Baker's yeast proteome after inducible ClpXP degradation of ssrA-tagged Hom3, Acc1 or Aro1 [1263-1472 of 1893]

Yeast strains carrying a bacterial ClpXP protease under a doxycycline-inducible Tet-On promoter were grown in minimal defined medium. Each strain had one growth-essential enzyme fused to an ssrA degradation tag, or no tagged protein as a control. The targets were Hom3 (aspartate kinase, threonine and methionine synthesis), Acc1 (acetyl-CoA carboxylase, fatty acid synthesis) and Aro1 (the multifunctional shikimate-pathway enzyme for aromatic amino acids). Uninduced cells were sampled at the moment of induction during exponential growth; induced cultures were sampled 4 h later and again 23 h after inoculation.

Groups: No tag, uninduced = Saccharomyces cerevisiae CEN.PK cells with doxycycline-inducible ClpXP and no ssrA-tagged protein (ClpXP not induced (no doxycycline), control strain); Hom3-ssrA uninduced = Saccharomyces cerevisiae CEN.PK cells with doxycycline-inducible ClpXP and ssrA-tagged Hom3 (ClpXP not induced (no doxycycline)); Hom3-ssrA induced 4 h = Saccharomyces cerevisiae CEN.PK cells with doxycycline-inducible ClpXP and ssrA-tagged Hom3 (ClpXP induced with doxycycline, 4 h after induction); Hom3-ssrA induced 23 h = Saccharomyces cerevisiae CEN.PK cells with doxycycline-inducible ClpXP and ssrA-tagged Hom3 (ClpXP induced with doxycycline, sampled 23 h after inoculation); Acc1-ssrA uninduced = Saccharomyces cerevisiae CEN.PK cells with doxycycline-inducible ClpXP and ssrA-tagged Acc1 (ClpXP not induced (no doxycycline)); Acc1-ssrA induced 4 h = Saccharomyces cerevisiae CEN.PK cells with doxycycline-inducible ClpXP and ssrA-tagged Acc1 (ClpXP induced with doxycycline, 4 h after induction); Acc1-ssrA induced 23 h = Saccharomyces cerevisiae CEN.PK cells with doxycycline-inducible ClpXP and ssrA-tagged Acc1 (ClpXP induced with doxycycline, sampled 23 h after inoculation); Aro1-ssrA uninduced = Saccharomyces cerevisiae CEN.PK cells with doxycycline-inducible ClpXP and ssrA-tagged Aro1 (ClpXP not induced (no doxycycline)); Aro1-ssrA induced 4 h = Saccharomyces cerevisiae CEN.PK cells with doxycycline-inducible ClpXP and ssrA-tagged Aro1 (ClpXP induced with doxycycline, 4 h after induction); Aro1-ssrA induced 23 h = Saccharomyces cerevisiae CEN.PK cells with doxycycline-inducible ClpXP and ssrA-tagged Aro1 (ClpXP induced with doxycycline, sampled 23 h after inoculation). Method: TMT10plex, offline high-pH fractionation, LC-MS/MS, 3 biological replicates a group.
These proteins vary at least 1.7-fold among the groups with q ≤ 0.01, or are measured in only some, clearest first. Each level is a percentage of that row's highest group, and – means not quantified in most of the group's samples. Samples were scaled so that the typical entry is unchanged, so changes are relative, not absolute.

Gene	Accession	No tag, uninduced	Hom3-ssrA uninduced	Hom3-ssrA induced 4 h	Hom3-ssrA induced 23 h	Acc1-ssrA uninduced	Acc1-ssrA induced 4 h	Acc1-ssrA induced 23 h	Aro1-ssrA uninduced	Aro1-ssrA induced 4 h	Aro1-ssrA induced 23 h
ACT1	P60010	50	57	47	63	53	34	100	53	32	63
RPC10	P40422	56	57	99	63	35	97	46	51	100	64
TRM44	Q02648	78	84	54	39	100	47	45	91	42	48
ITC1	P53125	42	52	76	88	46	78	100	36	69	85
NUC1	P08466	82	79	30	42	100	43	37	89	36	48
CDC60	P26637	90	91	69	62	100	65	60	93	61	47
RPC17	P47076	39	37	56	100	35	61	72	39	59	69
APC4	Q04601	49	52	71	99	44	70	100	57	71	74
LOA1	Q06508	32	31	62	100	30	59	77	31	62	90
MRD1	Q06106	83	89	67	51	100	73	44	88	69	40
VPS29	P38759	75	92	34	42	100	42	45	87	39	39
DIP2	Q12220	91	96	64	51	100	58	57	100	59	52
FUR1	P18562	90	100	54	41	82	54	44	81	47	43
MIC60	P36112	68	83	54	38	100	45	53	90	43	33
RRP45	Q05636	85	83	43	40	100	58	55	81	42	44
REP2	P03872	54	37	100	77	33	72	98	31	67	96
TAF10	Q12030	89	100	66	31	69	87	47	79	74	32
RFC2	P40348	97	94	73	46	99	79	57	100	62	53
ERG24	P32462	58	62	98	97	56	87	89	56	100	92
DAM1	P53267	75	76	73	52	79	92	37	75	100	48
KSP1	P38691	35	40	52	86	27	83	100	29	59	36
ADE13	Q05911	100	90	62	43	88	77	69	89	68	48
TMA22	P47089	37	31	66	94	43	57	95	40	66	100
HYM1	P32464	88	73	62	33	100	77	71	96	68	53
FAP1	P53971	51	55	74	100	51	75	98	50	68	92
COQ11	Q05892	83	94	89	85	100	66	43	99	54	29
PWP2	P25635	96	97	51	44	100	50	44	98	53	45
NDC1	P32500	92	100	82	47	91	87	64	96	89	54
RPN1	P38764	68	73	39	69	71	39	100	69	31	55
PHO85	P17157	76	90	87	26	87	48	31	100	48	95
CBP3	P21560	72	67	47	50	100	53	53	86	53	49
SLG1	P54867	69	87	62	54	100	82	16	88	56	39
RPT1	P33299	55	52	71	70	50	83	100	50	80	76
USO1	P25386	87	89	67	44	97	64	65	100	61	45
IXR1	P33417	56	61	100	86	45	84	62	53	86	60
UBP16	Q02863	86	100	63	39	83	70	55	95	70	47
APN1	P22936	47	58	87	78	49	97	51	45	90	100
SFK1	P35735	37	47	68	100	50	62	74	44	71	100
SGT1	Q08446	49	57	60	97	53	59	100	59	57	80
ULP1	Q02724	47	49	63	100	45	61	77	49	71	88
SSQ1	Q05931	37	40	42	75	38	39	65	38	39	100
PIS1	P06197	91	99	74	34	100	75	58	100	82	41
DLD1	P32891	88	93	49	40	93	41	44	100	36	46
HIS3	P06633	42	39	45	88	36	41	56	39	35	100
RPL18A	P0CX49	55	56	76	100	52	70	71	52	75	78
UTP21	Q06078	89	99	59	50	97	59	55	100	59	41
ABP1	P15891	98	88	54	60	100	66	66	92	63	62
LYS21	Q12122	63	54	38	100	65	41	51	72	42	88
HRD3	Q05787	100	85	53	60	88	62	44	98	63	39
SYG1	P40528	48	62	97	76	45	94	88	46	100	64
END3	P39013	88	84	53	52	100	70	61	94	55	46
PKP1	P40530	45	45	63	87	42	62	100	46	67	85
DRS1	P32892	51	49	88	100	48	86	80	48	82	68
SFH5	P47008	64	51	83	89	43	87	100	47	81	88
POB3	Q04636	100	97	97	22	88	99	86	92	87	39
MAG1	P22134	62	64	75	64	59	100	97	56	87	39
TFC3	P34111	44	41	69	100	38	64	64	43	76	78
DHH1	P39517	80	80	45	50	100	43	48	84	41	44
ADE16	P54113	79	79	34	49	100	36	69	99	36	63
GNP1	P48813	69	68	29	42	100	52	28	86	61	40
CCM1	P48237	85	100	82	49	84	85	54	91	85	35
ATG15	P25641	46	47	53	82	35	67	100	50	61	68
GPD2	P41911	74	75	34	47	100	36	59	86	35	51
PAL1	Q05518	95	84	72	71	99	86	54	100	63	39
DBP5	P20449	91	100	64	31	91	66	46	88	62	48
YAP1802	P53309	76	80	51	52	97	45	56	100	44	52
PHB2	P50085	90	86	50	42	100	47	55	90	57	48
YBR137W	P38276	35	33	36	60	22	32	71	36	37	100
GCV2	P49095	74	69	58	66	98	47	48	89	47	100
MET8	P15807	85	70	38	36	100	55	36	95	51	44
GCN3	P14741	55	50	100	100	58	92	87	56	99	89
DET1	Q99288	52	52	54	54	50	49	41	56	51	100
MRPL22	P53881	52	59	85	100	50	79	97	51	82	84
SCO2	P38072	43	43	55	100	44	54	87	41	60	91
HSP10	P38910	63	47	91	91	51	100	78	48	86	76
CDC28	P00546	79	81	30	40	98	34	51	100	36	51
SIS1	P25294	64	58	62	94	61	58	100	66	50	96
GEM1	P39722	46	50	89	100	48	66	86	47	76	94
SNF2	P22082	55	51	75	100	52	79	81	50	79	93
RRP3	P38712	54	54	74	72	50	69	66	50	80	100
PEX25	Q02969	55	49	69	100	51	65	86	53	67	89
PNT1	P38969	46	47	77	86	46	72	82	44	86	100
TFS1	P14306	58	44	37	32	65	33	20	100	28	31
SEC21	P32074	56	58	79	79	50	83	100	46	77	64
DNM1	P54861	78	72	47	66	100	54	58	99	53	70
PBP4	Q07362	90	90	96	38	100	79	34	99	86	61
APE1	P14904	38	40	90	100	37	38	48	51	33	100
RRP36	Q12481	60	63	65	100	73	96	84	50	80	41
IRA1	P18963	50	57	78	75	49	96	81	46	100	59
FET5	P43561	51	49	40	58	46	50	34	49	64	100
COQ8	P27697	56	54	74	94	46	80	89	49	76	100
YPK3	P38070	60	67	100	60	60	71	39	50	82	32
MSY1	P48527	54	57	88	100	57	87	87	54	81	100
CCT5	P40413	89	87	63	51	100	70	71	90	58	47
YDR341C	Q05506	100	89	56	58	100	53	53	95	54	56
TMN2	Q04562	49	47	64	100	44	75	88	42	70	81
RAD27	P26793	45	48	65	98	56	59	95	54	96	100
RFA1	P22336	51	59	66	77	43	59	75	46	65	100
DAL81	P21657	25	31	45	63	20	50	85	27	46	100
BTT1	P40314	53	58	100	67	45	92	55	52	79	39
EXG2	P52911	84	100	47	25	73	68	23	95	83	36
RFC3	P38629	57	56	71	84	58	78	89	50	80	100
JJJ3	P47138	69	72	66	45	57	100	55	55	79	52
MSB3	P48566	39	44	73	100	30	64	65	37	64	62
BRL1	P38770	70	75	72	49	66	89	52	64	100	39
ADE2	P21264	43	38	42	69	47	45	74	54	46	100
PCP1	P53259	40	51	79	93	36	64	100	37	69	88
NRD1	P53617	96	69	89	48	43	96	90	51	100	51
KRR1	P25586	59	54	70	94	44	65	63	47	79	100
FOL2	P51601	84	100	62	86	81	56	39	80	68	56
MTR10	Q99189	56	60	76	79	51	75	100	51	75	89
YPR089W	O13585	53	49	100	95	44	95	98	43	95	51
YDL124W	Q07551	46	47	36	48	57	45	100	56	31	46
LCP5	P40079	33	34	68	100	32	54	93	33	51	72
NAB6	Q03735	37	41	68	100	40	61	75	36	58	78
CBC2	Q08920	43	44	43	94	60	41	57	56	43	100
PUP3	P25451	34	39	51	56	30	58	49	27	51	100
EFM5	P53200	95	98	100	68	84	98	48	77	98	81
IFA38	P38286	92	96	74	53	98	59	52	100	63	61
PEX12	Q04370	57	63	92	85	52	94	88	54	100	85
VMA22	P38784	90	87	97	33	76	100	48	81	92	65
RIB5	P38145	42	50	81	100	43	47	50	48	49	88
MUD2	P36084	78	70	35	21	100	49	44	87	36	24
MIT1	P40002	52	53	80	80	43	89	100	43	79	71
UFD1	P53044	53	48	75	100	50	85	91	52	75	100
CKA2	P19454	43	45	66	96	34	67	76	41	73	100
ARP4	P80428	98	97	73	52	100	85	58	97	67	42
APE2	P32454	97	100	56	51	99	69	96	93	57	52
CST26	P38226	79	100	67	30	83	80	65	82	71	40
SIR3	P06701	22	22	33	80	24	31	50	24	36	100
UBA1	P22515	79	67	79	46	55	100	87	59	84	42
YDR248C	Q03786	70	97	59	39	92	50	64	100	51	66
YGR266W	P53326	95	93	55	49	100	57	47	89	56	69
FZO1	P38297	42	43	63	100	40	63	81	46	75	86
NUT1	P53114	85	93	57	41	93	64	45	100	52	62
IMG2	P25642	72	80	56	40	100	52	40	92	53	41
AVT4	P50944	60	41	89	100	32	77	89	34	98	86
CIR2	Q08822	68	60	41	39	100	35	28	90	32	34
CRZ1	P53968	33	33	69	100	29	54	54	30	72	90
ECM32	P32644	73	49	86	64	61	100	88	56	85	68
LEO1	P38439	83	78	55	47	100	56	46	98	51	55
CPD1	P53314	49	44	80	94	45	92	94	50	88	100
AXL1	P40851	50	58	75	88	53	82	100	48	80	74
RPP1	P38786	52	56	73	96	51	73	78	52	76	100
MSB1	P21339	43	42	77	100	39	81	90	40	76	51
RPP2B	P02400	41	32	57	42	27	49	100	29	52	61
ATG9	Q12142	46	61	88	86	40	100	74	38	94	59
CYS3	P31373	100	66	39	56	90	48	83	83	36	58
KAP114	P53067	62	54	47	74	49	58	97	47	70	100
SEC17	P32602	99	85	66	52	98	71	77	100	56	36
TVP18	Q04767	73	79	39	57	100	30	58	93	36	53
SMI1	P32566	38	24	57	86	25	63	100	34	46	65
MSE1	P48525	28	27	42	50	21	46	37	22	100	54
RPA34	P47006	95	52	63	74	100	71	57	96	75	51
HMI1	Q12039	43	41	69	100	46	72	83	51	73	63
PDR16	P53860	100	91	81	50	97	78	65	89	75	44
PHB1	P40961	100	88	56	44	83	61	79	70	55	45
RAT1	Q02792	93	86	55	55	100	66	50	96	58	44
RAX2	Q12465	46	47	69	84	46	66	78	50	73	100
ELP2	P42935	95	100	90	63	97	91	47	92	91	83
YHB1	P39676	76	100	58	40	72	51	36	69	43	41
SRB4	P32569	90	85	73	43	97	89	55	100	75	54
NUP120	P35729	86	95	71	42	100	68	56	96	64	64
YSP2	Q06681	47	48	65	100	50	65	66	47	68	99
CLB4	P24871	34	38	41	73	35	65	100	34	68	39
YPT31	P38555	95	100	49	53	93	53	47	82	43	49
HSL1	P34244	39	47	74	78	40	93	100	37	94	91
MHT1	Q12525	74	81	47	45	100	44	47	84	40	56
RPL32	P38061	55	59	80	100	56	72	72	54	81	97
MET5	P47169	90	85	71	63	98	64	53	100	67	57
GCV1	P48015	54	46	75	100	49	63	65	51	71	84
MIX23	P38162	43	40	65	87	43	73	69	44	59	100
REX3	Q12090	78	95	44	39	88	65	47	100	61	35
TDA5	Q06417	47	48	72	78	45	80	100	42	85	80
YML018C	Q03730	61	66	82	77	54	92	79	54	100	83
SHB17	P36136	90	100	95	59	80	79	54	83	75	57
DEF1	P35732	67	59	39	82	76	59	100	62	56	83
MPE1	P35728	97	81	55	75	93	51	72	100	53	31
RNR2	P09938	88	100	70	47	89	78	69	91	66	43
PAM18	Q07914	92	79	43	43	92	43	36	100	54	50
RSC58	Q07979	56	58	85	100	51	81	95	51	87	96
SRO7	Q12038	83	96	71	48	100	78	58	99	78	52
KCH1	P47114	55	51	78	100	44	83	75	50	86	69
CDC15	P27636	47	71	75	97	47	70	82	50	81	100
BCH2	P36122	46	54	58	68	50	57	90	47	66	100
CDC43	P18898	69	100	53	49	98	64	79	95	51	49
ENV10	Q99382	50	57	93	82	54	96	79	47	100	68
SEY1	Q99287	83	87	58	50	98	50	54	100	80	50
GLG2	P47011	51	55	59	94	54	49	70	50	50	100
HXK2	P04807	100	96	74	54	98	83	75	94	70	60
RHO4	Q00246	42	52	66	89	46	84	78	41	80	100
BNA2	P47125	51	63	51	49	74	73	100	68	50	63
HDA3	Q06623	100	90	84	51	97	75	54	84	62	43
ELF1	P36053	63	73	100	81	47	93	73	57	95	63
RHB1	P25378	93	84	71	31	100	84	57	94	79	50
NAS6	P50086	93	100	38	25	70	40	26	71	29	25
IDH1	P28834	94	97	74	34	100	75	49	99	65	52
RPP2A	P05319	46	39	64	28	27	56	100	31	53	51
NPL3	Q01560	100	49	44	52	94	53	54	88	55	57
UIP4	Q08926	40	50	42	92	42	33	52	48	35	100
MAD1	P40957	43	51	94	99	48	83	100	48	87	99
RFC1	P38630	51	41	77	96	53	100	87	44	73	70
LAM6	Q08001	56	58	77	69	53	86	100	54	84	69
POP4	P38336	42	52	77	100	77	95	86	57	74	88
IMH1	Q06704	83	82	57	64	100	64	64	98	56	56
CTP1	P38152	100	97	90	44	93	97	60	94	95	45
ERG27	Q12452	88	97	88	29	81	98	76	100	70	46
BNA6	P43619	76	83	58	47	100	67	47	98	60	45
SUC2	P00724	58	59	79	83	51	70	56	49	72	100
PET309	P32522	55	64	89	83	52	86	100	62	88	82